**Protein levels in soybean leaves after 5 and 21 days of two-spotted spider mite infestation, with uninfested controls (1 to 150 of 300)**

Soybean (Glycine max) plants were infested with the two-spotted spider mite Tetranychus urticae, a cell-content-feeding pest that damages leaves and slows growth. Leaves were harvested after 5 and 21 days of infestation, along with leaves from uninfested plants collected at the same times, and their proteins were quantified by label-free mass spectrometry. Comparing the two time points separates early from late responses to feeding, which in plants involve the jasmonate defence pathway, oxidative stress and changes in photosynthesis.

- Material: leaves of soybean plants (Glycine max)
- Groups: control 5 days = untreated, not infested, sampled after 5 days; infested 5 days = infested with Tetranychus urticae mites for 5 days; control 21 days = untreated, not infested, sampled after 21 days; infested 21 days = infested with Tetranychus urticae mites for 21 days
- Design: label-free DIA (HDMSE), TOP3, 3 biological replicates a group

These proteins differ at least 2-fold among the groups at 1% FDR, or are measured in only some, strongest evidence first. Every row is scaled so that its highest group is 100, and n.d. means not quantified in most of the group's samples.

| gene name | description | control 5 days | infested 5 days | control 21 days | infested 21 days |
| --- | --- | --- | --- | --- | --- |
| GF14A | 14-3-3-like protein A | 100 | n.d. | 2 | 27 |
| LOX1.2 | Seed linoleate 9S-lipoxygenase-2 | 72 | 100 | 97 | 3 |
| GSTL2 | GST N-terminal domain-containing protein | 3 | 7 | 16 | 100 |
| LOC100819937 | Peroxidase | 24 | 5 | 100 | 44 |
| LOC100811802 | PKS_ER domain-containing protein | 4 | n.d. | 10 | 100 |
| GLYMA_14G049500 | Fe2OG dioxygenase domain-containing protein | 6 | 12 | 100 | 37 |
| LOC100500098 | Uncharacterized protein | 23 | 8 | 5 | 100 |
| GLYMA_14G038500 | Cysteine proteinase inhibitor | 9 | 11 | 6 | 100 |
| GLYMA_08G189600 | Lipoxygenase | 6 | 11 | 6 | 100 |
| LOC100817263 | Dirigent protein | 8 | 4 | 26 | 100 |
| LOC100792252 | 33 kDa subunit of oxygen evolving system of photosystem II | 55 | 48 | 7 | 100 |
| LOC100794944 | Chlorophyll a-b binding protein, chloroplastic | 65 | 100 | 5 | 25 |
| LOC100802459 | Lipoxygenase | 8 | 9 | 6 | 100 |
| GmSGT3 | Soyasaponin III rhamnosyltransferase | 7 | 17 | 19 | 100 |
| GLYMA_17G039100 | S-adenosylmethionine synthase | 19 | 7 | 21 | 100 |
| LOC100799162 | Peroxidase | 9 | 7 | 22 | 100 |
| LOC100791503 | Cysteine proteinase | 12 | 9 | 26 | 100 |
| GLYMA_14G173500 | Lipoxygenase domain-containing protein | 57 | 100 | 9 | n.d. |
| Q948P5 | Ferritin-4, chloroplastic | 22 | 13 | 9 | 100 |
| HSP26-A | Probable glutathione S-transferase | 6 | n.d. | 11 | 100 |
| GLYMA_03G050100 | Ferritin | 19 | 6 | 7 | 100 |
| GLYMA_03G092700 | Glyceraldehyde-3-phosphate dehydrogenase | 9 | n.d. | 62 | 100 |
| LOC100795966 | Epimerase domain-containing protein | 100 | 83 | 76 | 12 |
| LOC100499779 | Embryo-specific protein ATS3B | 9 | 15 | 26 | 100 |
| LOC100800029 | PAP_fibrillin domain-containing protein | 10 | 20 | 22 | 100 |
| TUBB3 | Tubulin beta chain | 100 | 69 | 61 | 12 |
| TUFB1 | Elongation factor Tu, chloroplastic | 100 | 43 | 57 | 12 |
| LOC100527652 | Cytochrome b-c1 complex subunit 7 | 9 | 20 | 23 | 100 |
| LOC100804547 | Thaumatin-like protein | 11 | 18 | 19 | 100 |
| GLYMA_16G089000 | 1-deoxy-D-xylulose-5-phosphate reductoisomerase | 40 | 100 | 44 | 11 |
| GLYMA_14G038300 | Cysteine proteinase inhibitor | 10 | 27 | 17 | 100 |
| LOC100820327 | Chlorophyll a-b binding protein, chloroplastic | 87 | 100 | 12 | 88 |
| LOC100775292 | (1->3)-beta-glucan endohydrolase | 17 | 11 | 17 | 100 |
| GLYMA_19G242300 | Cysteine synthase | 13 | 16 | 30 | 100 |
| GLYMA_08G097300 | (S)-2-hydroxy-acid oxidase | 71 | 100 | 20 | 12 |
| LOC106796332 | Peroxidase | 18 | 15 | 29 | 100 |
| LOC100816053 | Glycosyltransferase | 13 | 19 | 27 | 100 |
| LOC100499879 | Thioredoxin domain-containing protein | 8 | 18 | 11 | 100 |
| GLYMA_15G089000 | GDSL esterase/lipase | 92 | 38 | 100 | 15 |
| GLYMA_02G215700 | ZnMc domain-containing protein | 8 | 16 | 19 | 100 |
| GLYMA_10G298200 | Peptidyl-prolyl cis-trans isomerase | 12 | n.d. | n.d. | 100 |
| GLYMA_16G082100 | Aldo-keto reductase 1 | 27 | 14 | 48 | 100 |
| LOX1.4 | Seed linoleate 9S-lipoxygenase | 20 | 19 | 17 | 100 |
| LOC100782924 | Glyceraldehyde-3-phosphate dehydrogenase | 18 | 16 | 31 | 100 |
| AKR1 | Probable aldo-keto reductase 1 | 23 | 16 | 100 | 88 |
| GLYMA_15G008800 | Embryo-specific protein 3 | 30 | 16 | 31 | 100 |
| LOC100803358 | Lipoxygenase | 52 | 34 | 20 | 100 |
| LOC100784236 | Tubulin beta chain | 100 | 77 | 46 | 16 |
| LOC100787058 | Tubulin alpha chain | 100 | 81 | 56 | 14 |
| LOC100817791 | Pentose-5-phosphate 3-epimerase | 23 | 80 | 100 | 16 |
| LOC100783223 | Chlorophyll a-b binding protein, chloroplastic | 100 | 41 | 29 | 12 |
| LOC100791274 | PKS_ER domain-containing protein | 30 | 47 | 18 | 100 |
| LOC100814531 | Purple acid phosphatase | 35 | 100 | 38 | 18 |
| LOC100305976 | phosphoglycolate phosphatase | 100 | 62 | 60 | 19 |
| LOC100783078 | Isopentenyl-diphosphate Delta-isomerase | 21 | 19 | 22 | 100 |
| GLYMA_11G150300 | Dirigent protein | 13 | 14 | 75 | 100 |
| LOC100805334 | Uncharacterized protein | 11 | 20 | 17 | 100 |
| GLYMA_08G200200 | Acid phosphatase | 25 | 15 | 45 | 100 |
| GLYMA_13G113200 | Thioredoxin-dependent peroxiredoxin | 17 | 17 | 100 | 33 |
| GLYMA_18G114900 | PsbP domain-containing protein | 37 | 100 | 36 | 15 |
| LOC100785447 | PsbP domain-containing protein | 17 | 41 | 36 | 100 |
| LOC100810088 | Aconitate hydratase | 48 | 18 | 100 | n.d. |
| GLYMA_14G085800 | Cysteine proteinase | 23 | 11 | 27 | 100 |
| LOC100790187 | Glucose-1-phosphate adenylyltransferase | 15 | 30 | 100 | 22 |
| CYN | Cyanate hydratase | 25 | 16 | 21 | 100 |
| KTI-3 | Putative Kunitz trypsin protease inhibitor | 22 | 14 | 29 | 100 |
| LOC100799817 | Uncharacterized protein | 29 | 11 | 36 | 100 |
| fusA2 | Elongation factor G-2, chloroplastic | 17 | 100 | 19 | 23 |
| GLYI-7 | Glyoxalase I | 100 | 20 | 87 | 64 |
| LOC100796543 | RRM domain-containing protein | 34 | 22 | 65 | 100 |
| LOC100808412 | Carboxypeptidase | 16 | 20 | 14 | 100 |
| LOC100306451 | AAI domain-containing protein | 14 | 13 | 38 | 100 |
| GLYMA_05G103600 | Peroxidase | 40 | 18 | n.d. | 100 |
| LOC100781676 | Transketolase | 100 | 91 | 78 | 25 |
| GLYMA_02G008700 | Methionine adenosyltransferase | n.d. | 29 | 17 | 100 |
| LOC100788988 | Pept_C1 domain-containing protein | 37 | 23 | 79 | 100 |
| SOD1 | Superoxide dismutase [Cu-Zn] | 13 | 37 | 66 | 100 |
| LOC100791036 | Bet_v_1 domain-containing protein | 13 | 12 | 28 | 100 |
| GLYMA_01G062400 | Amine oxidase | 18 | 100 | 69 | 58 |
| GLYMA_04G228400 | Ribosom_S30AE_C domain-containing protein | 51 | 58 | 100 | 20 |
| LOC100785811 | Lipoyl-binding domain-containing protein | 100 | n.d. | 44 | 12 |
| GLYMA_03G028000 | arginase | 100 | 53 | 97 | 23 |
| GLYMA_07G208700 | CCG-binding protein 1 | 62 | 14 | 100 | n.d. |
| SGF14O | 14_3_3 domain-containing protein | 100 | 60 | 29 | 21 |
| GF14B | 14-3-3-like protein B | 43 | 100 | 25 | 20 |
| GAPC1 | Glyceraldehyde-3-phosphate dehydrogenase | 26 | 100 | 67 | 61 |
| AOC6 | Allene-oxide cyclase | 33 | 26 | 33 | 100 |
| LOC100814557 | Lipocln_cytosolic_FA-bd_dom domain-containing protein | n.d. | 20 | 20 | 100 |
| LOC100815070 | Fructose-bisphosphate aldolase | 19 | 32 | 100 | 27 |
| GLYMA_07G214700 | caffeoyl-CoA O-methyltransferase | 18 | 20 | 29 | 100 |
| DRR1 | Dirigent protein | 29 | 26 | 38 | 100 |
| P12471 | Chlorophyll a-b binding protein, chloroplastic | 86 | 100 | 27 | 53 |
| LOC100812952 | Serine hydroxymethyltransferase | 33 | 42 | 100 | 23 |
| GLYMA_01G026700 | Aminotran_1_2 domain-containing protein | 85 | 100 | 28 | 31 |
| LOC100788618 | Peptidase A1 domain-containing protein | 20 | 21 | 28 | 100 |
| CAB2 | Chlorophyll a-b binding protein 2, chloroplastic | 30 | 23 | 100 | 35 |
| LOC100789485 | Uncharacterized protein | 100 | 60 | 50 | 18 |
| GLYMA_19G130800 | Glutamine amidotransferase type-2 domain-containing protein | 95 | 100 | 45 | 24 |
| GLYMA_17G208200 | DUF642 domain-containing protein | 73 | 51 | 100 | 21 |
| LOC100813027 | TPM_phosphatase domain-containing protein | 26 | 28 | 73 | 100 |
| GLYMA_08G363800 | 14_3_3 domain-containing protein | 24 | 40 | 88 | 100 |
| LOC100815477 | Lipoxygenase | 15 | 75 | 26 | 100 |
| GLYMA_18G116900 | Alanine--glyoxylate transaminase | 83 | 100 | 30 | 28 |
| LOC100807833 | 5-methyltetrahydropteroyltriglutamate--homocysteine S-methyltransferase | 30 | n.d. | 100 | 25 |
| GLYMA_06G170300 | Purple acid phosphatase | 35 | 28 | 44 | 100 |
| HSP90A2 | HATPase_c domain-containing protein | n.d. | 100 | 14 | 83 |
| GLYMA_13G216600 | Uncharacterized protein | 21 | 81 | 15 | 100 |
| LOC547640 | Peroxisomal hydroxypyruvate reductase | 100 | 79 | 47 | 28 |
| GLYMA_11G100800 | Photosystem II stability/assembly factor | 100 | 67 | n.d. | 26 |
| LOC100812280 | ATP-dependent Clp protease proteolytic subunit | 41 | 86 | 24 | 100 |
| LOC100787210 | Adenosylhomocysteinase | 25 | n.d. | 100 | n.d. |
| GLYMA_02G303000 | Fructose-bisphosphate aldolase | 24 | 68 | 21 | 100 |
| GLYMA_07G115900 | Nucleoside diphosphate kinase | 41 | 30 | 53 | 100 |
| LOC100799250 | DLH domain-containing protein | 25 | 24 | 49 | 100 |
| WBb98N11.9 | WBb98N11.9 protein | 24 | 36 | 39 | 100 |
| GLYMA_07G050300 | Aspergillus nuclease S(1) | 20 | 23 | n.d. | 100 |
| LOC100810816 | PKS_ER domain-containing protein | 26 | 53 | 74 | 100 |
| LOC100790356 | Heat shock 70 kDa protein | 47 | 100 | 25 | 88 |
| LOC100815867 | PAP_fibrillin domain-containing protein | 29 | 36 | 48 | 100 |
| LOC100790239 | NAD(P)-bd_dom domain-containing protein | 80 | 50 | 100 | 25 |
| GLYMA_08G115100 | Tubulin alpha chain | 100 | 76 | 70 | 24 |
| LOC100815007 | Lipase_3 domain-containing protein | 21 | 25 | n.d. | 100 |
| LOC100305752 | Photosystem II 10 kDa polypeptide, chloroplastic | n.d. | n.d. | 28 | 100 |
| LOC100306258 | Inorganic diphosphatase | 26 | 29 | 43 | 100 |
| LOC100795124 | PsbP domain-containing protein | 53 | 100 | 55 | 20 |
| GLYMA_17G256100 | 3-isopropylmalate dehydratase | 100 | 53 | 29 | 24 |
| GLYMA_13G073200 | EF1_GNE domain-containing protein | 42 | 57 | 100 | 25 |
| GLYMA_12G178800 | Superoxide dismutase | n.d. | 23 | n.d. | 100 |
| LOC100500267 | Thioredoxin-like_fold domain-containing protein | 21 | n.d. | 46 | 100 |
| LOC547643 | 5-methyltetrahydropteroyltriglutamate--homocysteine S-methyltransferase | 100 | 88 | 59 | 29 |
| LOC100801791 | Aldo_ket_red domain-containing protein | 25 | 54 | 77 | 100 |
| LOC100807355 | Photosystem II 22 kDa protein, chloroplastic | 100 | 65 | 25 | 96 |
| LOC100499634 | Serine hydroxymethyltransferase | 75 | 100 | 40 | 29 |
| SAC3 | Actin-3 | 100 | 31 | 30 | 46 |
| LOC100785637 | NADPH-protochlorophyllide oxidoreductase | 100 | 70 | 71 | 26 |
| LOC100499635 | Serine hydroxymethyltransferase | 84 | 100 | 97 | 31 |
| LOC100819224 | ATP synthase delta chain, chloroplastic | 74 | 100 | 29 | 46 |
| FLBR | Leghemoglobin reductase | 100 | 36 | 51 | 27 |
| KTI-2 | Kunitz trypsin protease inhibitor | 37 | 42 | 28 | 100 |
| LOC100797738 | eIF-5a domain-containing protein | 22 | 76 | 100 | 80 |
| LOC100802667 | 60S ribosomal protein L32-1 | 100 | 86 | 40 | 23 |
| GLYMA_17G254200 | Thioredoxin domain-containing protein | n.d. | 30 | 41 | 100 |
| LOC100775837 | Peroxidase | 35 | 31 | 83 | 100 |
| LOC100785490 | Superoxide dismutase | 38 | 23 | 68 | 100 |
| P24099 | Glutamine synthetase cytosolic isozyme 1 | 30 | 40 | 46 | 100 |
| RBCS2 | Ribulose bisphosphate carboxylase small subunit, chloroplastic 2 | 31 | 36 | 40 | 100 |
| GLYMA_15G050200 | Actin | 100 | 93 | 71 | 29 |
| LOC100817424 | Starch synthase, chloroplastic/amyloplastic | 32 | 68 | 23 | 100 |
| GLYMA_18G138400 | Carbonic anhydrase | 73 | 100 | 28 | 39 |
| rpl2-A | Large ribosomal subunit protein uL2cz | 74 | 100 | 31 | 24 |

Many proteins that peak in leaves infested for 21 days are classic jasmonate-inducible or stress defences: several lipoxygenases, cysteine proteinase inhibitors, a peroxidase, glutathione S-transferases, ferritins, a thaumatin-like protein and a dirigent protein. Proteins were searched against soybean sequences only, so any mite proteins in infested leaves would not have been identified. Controls at the two times also differ in plant age, so differences between time points partly reflect development.